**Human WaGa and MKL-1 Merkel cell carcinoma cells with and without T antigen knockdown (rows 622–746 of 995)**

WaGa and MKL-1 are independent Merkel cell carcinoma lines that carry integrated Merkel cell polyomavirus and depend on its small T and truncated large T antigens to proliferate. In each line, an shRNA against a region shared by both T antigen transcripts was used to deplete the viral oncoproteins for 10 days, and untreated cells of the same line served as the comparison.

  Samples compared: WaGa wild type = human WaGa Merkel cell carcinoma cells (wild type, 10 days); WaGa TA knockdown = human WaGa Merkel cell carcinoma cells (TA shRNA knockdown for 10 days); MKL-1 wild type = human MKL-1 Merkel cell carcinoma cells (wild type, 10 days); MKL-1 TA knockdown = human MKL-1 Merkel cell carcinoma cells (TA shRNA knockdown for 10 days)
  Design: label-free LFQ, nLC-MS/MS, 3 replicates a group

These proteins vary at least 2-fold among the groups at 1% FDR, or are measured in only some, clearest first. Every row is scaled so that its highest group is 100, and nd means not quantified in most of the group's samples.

RCOR2: WaGa wild type = 44, WaGa TA knockdown = 68, MKL-1 wild type = 77, MKL-1 TA knockdown = 100; RBBP9: WaGa wild type = 78, WaGa TA knockdown = 100, MKL-1 wild type = 46, MKL-1 TA knockdown = 50; IBA57: WaGa wild type = 85, WaGa TA knockdown = 100, MKL-1 wild type = 50, MKL-1 TA knockdown = 41; GOLGA5: WaGa wild type = 100, WaGa TA knockdown = 83, MKL-1 wild type = 44, MKL-1 TA knockdown = 44; TCEA1: WaGa wild type = 100, WaGa TA knockdown = 87, MKL-1 wild type = 50, MKL-1 TA knockdown = 46; RBM19: WaGa wild type = 36, WaGa TA knockdown = 46, MKL-1 wild type = 52, MKL-1 TA knockdown = 100; CD2AP: WaGa wild type = 68, WaGa TA knockdown = 48, MKL-1 wild type = 100, MKL-1 TA knockdown = 71; NOB1: WaGa wild type = 40, WaGa TA knockdown = 41, MKL-1 wild type = 100, MKL-1 TA knockdown = 57; SMARCAD1: WaGa wild type = 88, WaGa TA knockdown = 42, MKL-1 wild type = 86, MKL-1 TA knockdown = 100; SRCAP: WaGa wild type = 41, WaGa TA knockdown = 47, MKL-1 wild type = 44, MKL-1 TA knockdown = 100; BAZ1A: WaGa wild type = 100, WaGa TA knockdown = 31, MKL-1 wild type = 37, MKL-1 TA knockdown = 70; CTTN: WaGa wild type = 48, WaGa TA knockdown = 45, MKL-1 wild type = 81, MKL-1 TA knockdown = 100.
IRF2BP2: WaGa wild type = 100, WaGa TA knockdown = 78, MKL-1 wild type = 40, MKL-1 TA knockdown = 37; DDX19A: WaGa wild type = 100, WaGa TA knockdown = 78, MKL-1 wild type = 48, MKL-1 TA knockdown = 49; NEK9: WaGa wild type = 57, WaGa TA knockdown = 48, MKL-1 wild type = 100, MKL-1 TA knockdown = 84; CBX5: WaGa wild type = 95, WaGa TA knockdown = 100, MKL-1 wild type = 44, MKL-1 TA knockdown = 51; IPO11: WaGa wild type = 69, WaGa TA knockdown = 40, MKL-1 wild type = 100, MKL-1 TA knockdown = 85; PPAT: WaGa wild type = 98, WaGa TA knockdown = 44, MKL-1 wild type = 96, MKL-1 TA knockdown = 100; INTS9: WaGa wild type = 45, WaGa TA knockdown = 100, MKL-1 wild type = 45, MKL-1 TA knockdown = 42; ALDH16A1: WaGa wild type = 100, WaGa TA knockdown = 50, MKL-1 wild type = 50, MKL-1 TA knockdown = 39; HAUS5: WaGa wild type = 50, WaGa TA knockdown = 41, MKL-1 wild type = 71, MKL-1 TA knockdown = 100; SUCLG2: WaGa wild type = 65, WaGa TA knockdown = 100, MKL-1 wild type = 61, MKL-1 TA knockdown = 47; CALU: WaGa wild type = 71, WaGa TA knockdown = 45, MKL-1 wild type = 100, MKL-1 TA knockdown = 74; ARHGDIA: WaGa wild type = 57, WaGa TA knockdown = 44, MKL-1 wild type = 88, MKL-1 TA knockdown = 100.
MTPAP: WaGa wild type = 100, WaGa TA knockdown = 70, MKL-1 wild type = nd, MKL-1 TA knockdown = 33; RIPOR2: WaGa wild type = 85, WaGa TA knockdown = 100, MKL-1 wild type = 65, MKL-1 TA knockdown = 42; RANBP1: WaGa wild type = 72, WaGa TA knockdown = 39, MKL-1 wild type = 100, MKL-1 TA knockdown = 88; RRBP1: WaGa wild type = 100, WaGa TA knockdown = 68, MKL-1 wild type = 34, MKL-1 TA knockdown = nd; CLPP: WaGa wild type = 72, WaGa TA knockdown = 100, MKL-1 wild type = 49, MKL-1 TA knockdown = 43; BCL2L11: WaGa wild type = 47, WaGa TA knockdown = 34, MKL-1 wild type = 93, MKL-1 TA knockdown = 100; CNDP2: WaGa wild type = 49, WaGa TA knockdown = 57, MKL-1 wild type = 99, MKL-1 TA knockdown = 100; TTC5: WaGa wild type = 100, WaGa TA knockdown = 90, MKL-1 wild type = 52, MKL-1 TA knockdown = 40; UBE2Z: WaGa wild type = 53, WaGa TA knockdown = 41, MKL-1 wild type = 80, MKL-1 TA knockdown = 100; HPCAL1: WaGa wild type = 46, WaGa TA knockdown = 100, MKL-1 wild type = 58, MKL-1 TA knockdown = 80; NLRX1: WaGa wild type = 38, WaGa TA knockdown = 88, MKL-1 wild type = 100, MKL-1 TA knockdown = 87; HNRNPH3: WaGa wild type = 87, WaGa TA knockdown = 100, MKL-1 wild type = 44, MKL-1 TA knockdown = 55.
DDX54: WaGa wild type = 35, WaGa TA knockdown = 52, MKL-1 wild type = 72, MKL-1 TA knockdown = 100; PPIL1: WaGa wild type = 100, WaGa TA knockdown = 82, MKL-1 wild type = 39, MKL-1 TA knockdown = 33; GEMIN2: WaGa wild type = 95, WaGa TA knockdown = 100, MKL-1 wild type = 54, MKL-1 TA knockdown = 42; TUBGCP2: WaGa wild type = 54, WaGa TA knockdown = 39, MKL-1 wild type = 97, MKL-1 TA knockdown = 100; BCL2L1: WaGa wild type = 83, WaGa TA knockdown = 100, MKL-1 wild type = 40, MKL-1 TA knockdown = nd; HNRNPL: WaGa wild type = 91, WaGa TA knockdown = 100, MKL-1 wild type = 48, MKL-1 TA knockdown = 58; RANBP10: WaGa wild type = 73, WaGa TA knockdown = 100, MKL-1 wild type = 39, MKL-1 TA knockdown = 42; CASP3: WaGa wild type = 44, WaGa TA knockdown = nd, MKL-1 wild type = 100, MKL-1 TA knockdown = 59; TSPYL5: WaGa wild type = 100, WaGa TA knockdown = 99, MKL-1 wild type = 28, MKL-1 TA knockdown = 39; ERCC2: WaGa wild type = 60, WaGa TA knockdown = 100, MKL-1 wild type = 44, MKL-1 TA knockdown = 44; GNPDA1: WaGa wild type = 49, WaGa TA knockdown = 60, MKL-1 wild type = 99, MKL-1 TA knockdown = 100; PSMG2: WaGa wild type = 72, WaGa TA knockdown = 26, MKL-1 wild type = 83, MKL-1 TA knockdown = 100.
PPP2R5D: WaGa wild type = 50, WaGa TA knockdown = 57, MKL-1 wild type = 100, MKL-1 TA knockdown = 82; NOL9: WaGa wild type = 57, WaGa TA knockdown = 100, MKL-1 wild type = 45, MKL-1 TA knockdown = 48; UBL7: WaGa wild type = 100, WaGa TA knockdown = 66, MKL-1 wild type = 36, MKL-1 TA knockdown = 42; TERF2: WaGa wild type = 49, WaGa TA knockdown = 52, MKL-1 wild type = 80, MKL-1 TA knockdown = 100; ILF3: WaGa wild type = 81, WaGa TA knockdown = 100, MKL-1 wild type = 46, MKL-1 TA knockdown = 63; FRY: WaGa wild type = 71, WaGa TA knockdown = 100, MKL-1 wild type = 78, MKL-1 TA knockdown = 32; SLC1A4: WaGa wild type = 100, WaGa TA knockdown = 50, MKL-1 wild type = 99, MKL-1 TA knockdown = 67; WDR33: WaGa wild type = 100, WaGa TA knockdown = 99, MKL-1 wild type = 47, MKL-1 TA knockdown = 51; SEPTIN3: WaGa wild type = 79, WaGa TA knockdown = 43, MKL-1 wild type = 76, MKL-1 TA knockdown = 100; BCL11B: WaGa wild type = 91, WaGa TA knockdown = 100, MKL-1 wild type = 47, MKL-1 TA knockdown = 45; ATG5: WaGa wild type = 66, WaGa TA knockdown = 47, MKL-1 wild type = 100, MKL-1 TA knockdown = 78; TPMT: WaGa wild type = 83, WaGa TA knockdown = 100, MKL-1 wild type = 61, MKL-1 TA knockdown = 48.
CDK11B/CDK11A: WaGa wild type = 88, WaGa TA knockdown = 100, MKL-1 wild type = 48, MKL-1 TA knockdown = 77; SLC16A1: WaGa wild type = 100, WaGa TA knockdown = 57, MKL-1 wild type = 47, MKL-1 TA knockdown = 30; UFD1: WaGa wild type = 44, WaGa TA knockdown = 45, MKL-1 wild type = 80, MKL-1 TA knockdown = 100; YTHDF3: WaGa wild type = 94, WaGa TA knockdown = 100, MKL-1 wild type = 40, MKL-1 TA knockdown = 42; ATL3: WaGa wild type = 57, WaGa TA knockdown = 42, MKL-1 wild type = 100, MKL-1 TA knockdown = 69; GPATCH11: WaGa wild type = 54, WaGa TA knockdown = 45, MKL-1 wild type = 100, MKL-1 TA knockdown = 91; MATR3: WaGa wild type = 73, WaGa TA knockdown = 100, MKL-1 wild type = 48, MKL-1 TA knockdown = 59; NCOA7: WaGa wild type = 89, WaGa TA knockdown = 100, MKL-1 wild type = 42, MKL-1 TA knockdown = 41; RFC3: WaGa wild type = 100, WaGa TA knockdown = 36, MKL-1 wild type = 75, MKL-1 TA knockdown = 85; ARFIP2: WaGa wild type = 88, WaGa TA knockdown = 100, MKL-1 wild type = 51, MKL-1 TA knockdown = 37; AP3S1: WaGa wild type = 39, WaGa TA knockdown = 61, MKL-1 wild type = 100, MKL-1 TA knockdown = 96; ADAM10: WaGa wild type = 100, WaGa TA knockdown = 71, MKL-1 wild type = 43, MKL-1 TA knockdown = 48.
DNAJC13: WaGa wild type = 50, WaGa TA knockdown = 41, MKL-1 wild type = 100, MKL-1 TA knockdown = 73; OARD1: WaGa wild type = 100, WaGa TA knockdown = 69, MKL-1 wild type = 53, MKL-1 TA knockdown = 43; TXN: WaGa wild type = 45, WaGa TA knockdown = 54, MKL-1 wild type = 80, MKL-1 TA knockdown = 100; PICALM: WaGa wild type = 100, WaGa TA knockdown = 68, MKL-1 wild type = 44, MKL-1 TA knockdown = 43; CSTF2: WaGa wild type = 95, WaGa TA knockdown = 100, MKL-1 wild type = 50, MKL-1 TA knockdown = 61; RAB18: WaGa wild type = 62, WaGa TA knockdown = 49, MKL-1 wild type = 100, MKL-1 TA knockdown = 90; CYP7B1: WaGa wild type = 65, WaGa TA knockdown = 100, MKL-1 wild type = 31, MKL-1 TA knockdown = 41; MEX3A: WaGa wild type = 42, WaGa TA knockdown = nd, MKL-1 wild type = 58, MKL-1 TA knockdown = 100; PMS1: WaGa wild type = 62, WaGa TA knockdown = 43, MKL-1 wild type = 96, MKL-1 TA knockdown = 100; TFAM: WaGa wild type = 75, WaGa TA knockdown = 100, MKL-1 wild type = 48, MKL-1 TA knockdown = 42; KRT18: WaGa wild type = 57, WaGa TA knockdown = 100, MKL-1 wild type = 43, MKL-1 TA knockdown = 44; PHB1: WaGa wild type = 48, WaGa TA knockdown = 66, MKL-1 wild type = 100, MKL-1 TA knockdown = 71.
RPS4Y1: WaGa wild type = 74, WaGa TA knockdown = 45, MKL-1 wild type = 100, MKL-1 TA knockdown = 69; PTGES2: WaGa wild type = 45, WaGa TA knockdown = 46, MKL-1 wild type = 100, MKL-1 TA knockdown = 74; TAF5: WaGa wild type = 36, WaGa TA knockdown = 64, MKL-1 wild type = 77, MKL-1 TA knockdown = 100; TMTC3: WaGa wild type = 79, WaGa TA knockdown = 43, MKL-1 wild type = 100, MKL-1 TA knockdown = 99; GSTK1: WaGa wild type = 48, WaGa TA knockdown = 100, MKL-1 wild type = 97, MKL-1 TA knockdown = 93; ERG28: WaGa wild type = 100, WaGa TA knockdown = 100, MKL-1 wild type = 54, MKL-1 TA knockdown = 32; SERPINH1: WaGa wild type = 65, WaGa TA knockdown = 45, MKL-1 wild type = 100, MKL-1 TA knockdown = 61; RPP40: WaGa wild type = 69, WaGa TA knockdown = 100, MKL-1 wild type = 64, MKL-1 TA knockdown = 33; CSK: WaGa wild type = 42, WaGa TA knockdown = 61, MKL-1 wild type = 76, MKL-1 TA knockdown = 100; TDP1: WaGa wild type = 54, WaGa TA knockdown = 43, MKL-1 wild type = 76, MKL-1 TA knockdown = 100; TRIP13: WaGa wild type = 37, WaGa TA knockdown = nd, MKL-1 wild type = 100, MKL-1 TA knockdown = 67; MRPS31: WaGa wild type = 100, WaGa TA knockdown = 97, MKL-1 wild type = 61, MKL-1 TA knockdown = 43.
NME3: WaGa wild type = 44, WaGa TA knockdown = 84, MKL-1 wild type = 100, MKL-1 TA knockdown = 98; NOVA2: WaGa wild type = 45, WaGa TA knockdown = 100, MKL-1 wild type = nd, MKL-1 TA knockdown = nd; ATP8A2: WaGa wild type = 57, WaGa TA knockdown = 100, MKL-1 wild type = 37, MKL-1 TA knockdown = nd; PACSIN2: WaGa wild type = 62, WaGa TA knockdown = 45, MKL-1 wild type = 98, MKL-1 TA knockdown = 100; SNX3: WaGa wild type = 100, WaGa TA knockdown = 89, MKL-1 wild type = 50, MKL-1 TA knockdown = 46; ETNK1: WaGa wild type = 45, WaGa TA knockdown = 53, MKL-1 wild type = 100, MKL-1 TA knockdown = 73; RBM3: WaGa wild type = 100, WaGa TA knockdown = 80, MKL-1 wild type = 46, MKL-1 TA knockdown = 48; TMEM109: WaGa wild type = 70, WaGa TA knockdown = 50, MKL-1 wild type = 100, MKL-1 TA knockdown = 95; CRYZ: WaGa wild type = 44, WaGa TA knockdown = 49, MKL-1 wild type = 100, MKL-1 TA knockdown = 58; KHK: WaGa wild type = 100, WaGa TA knockdown = 53, MKL-1 wild type = 33, MKL-1 TA knockdown = 37; TOMM34: WaGa wild type = 81, WaGa TA knockdown = 44, MKL-1 wild type = 98, MKL-1 TA knockdown = 100; ARPC4: WaGa wild type = 63, WaGa TA knockdown = 49, MKL-1 wild type = 100, MKL-1 TA knockdown = 95.
COX6B1: WaGa wild type = 66, WaGa TA knockdown = 100, MKL-1 wild type = 50, MKL-1 TA knockdown = 46; TTC39A: WaGa wild type = 55, WaGa TA knockdown = 100, MKL-1 wild type = nd, MKL-1 TA knockdown = 39; MECP2: WaGa wild type = 58, WaGa TA knockdown = 100, MKL-1 wild type = 48, MKL-1 TA knockdown = 56; SPRYD7: WaGa wild type = nd, WaGa TA knockdown = 36, MKL-1 wild type = nd, MKL-1 TA knockdown = 100; TXNDC12: WaGa wild type = 58, WaGa TA knockdown = 32, MKL-1 wild type = 100, MKL-1 TA knockdown = 71; TRMT61A: WaGa wild type = 100, WaGa TA knockdown = 92, MKL-1 wild type = 47, MKL-1 TA knockdown = 48; SAFB: WaGa wild type = 99, WaGa TA knockdown = 100, MKL-1 wild type = 43, MKL-1 TA knockdown = 77; MRPS25: WaGa wild type = 100, WaGa TA knockdown = 76, MKL-1 wild type = 45, MKL-1 TA knockdown = nd; CDC34: WaGa wild type = 44, WaGa TA knockdown = 100, MKL-1 wild type = 53, MKL-1 TA knockdown = 64; GMIP: WaGa wild type = 67, WaGa TA knockdown = 100, MKL-1 wild type = 53, MKL-1 TA knockdown = 46; ZNF385A: WaGa wild type = 58, WaGa TA knockdown = 100, MKL-1 wild type = 39, MKL-1 TA knockdown = 65; MAN2B1: WaGa wild type = 46, WaGa TA knockdown = 100, MKL-1 wild type = 47, MKL-1 TA knockdown = 45.
NPC2: WaGa wild type = 100, WaGa TA knockdown = 71, MKL-1 wild type = 47, MKL-1 TA knockdown = 49; RAB10: WaGa wild type = 100, WaGa TA knockdown = 62, MKL-1 wild type = 41, MKL-1 TA knockdown = 62; PCOLCE2: WaGa wild type = 44, WaGa TA knockdown = 100, MKL-1 wild type = nd, MKL-1 TA knockdown = nd; GPRIN1: WaGa wild type = 84, WaGa TA knockdown = 100, MKL-1 wild type = 34, MKL-1 TA knockdown = 55; KHSRP: WaGa wild type = 92, WaGa TA knockdown = 100, MKL-1 wild type = 48, MKL-1 TA knockdown = 52.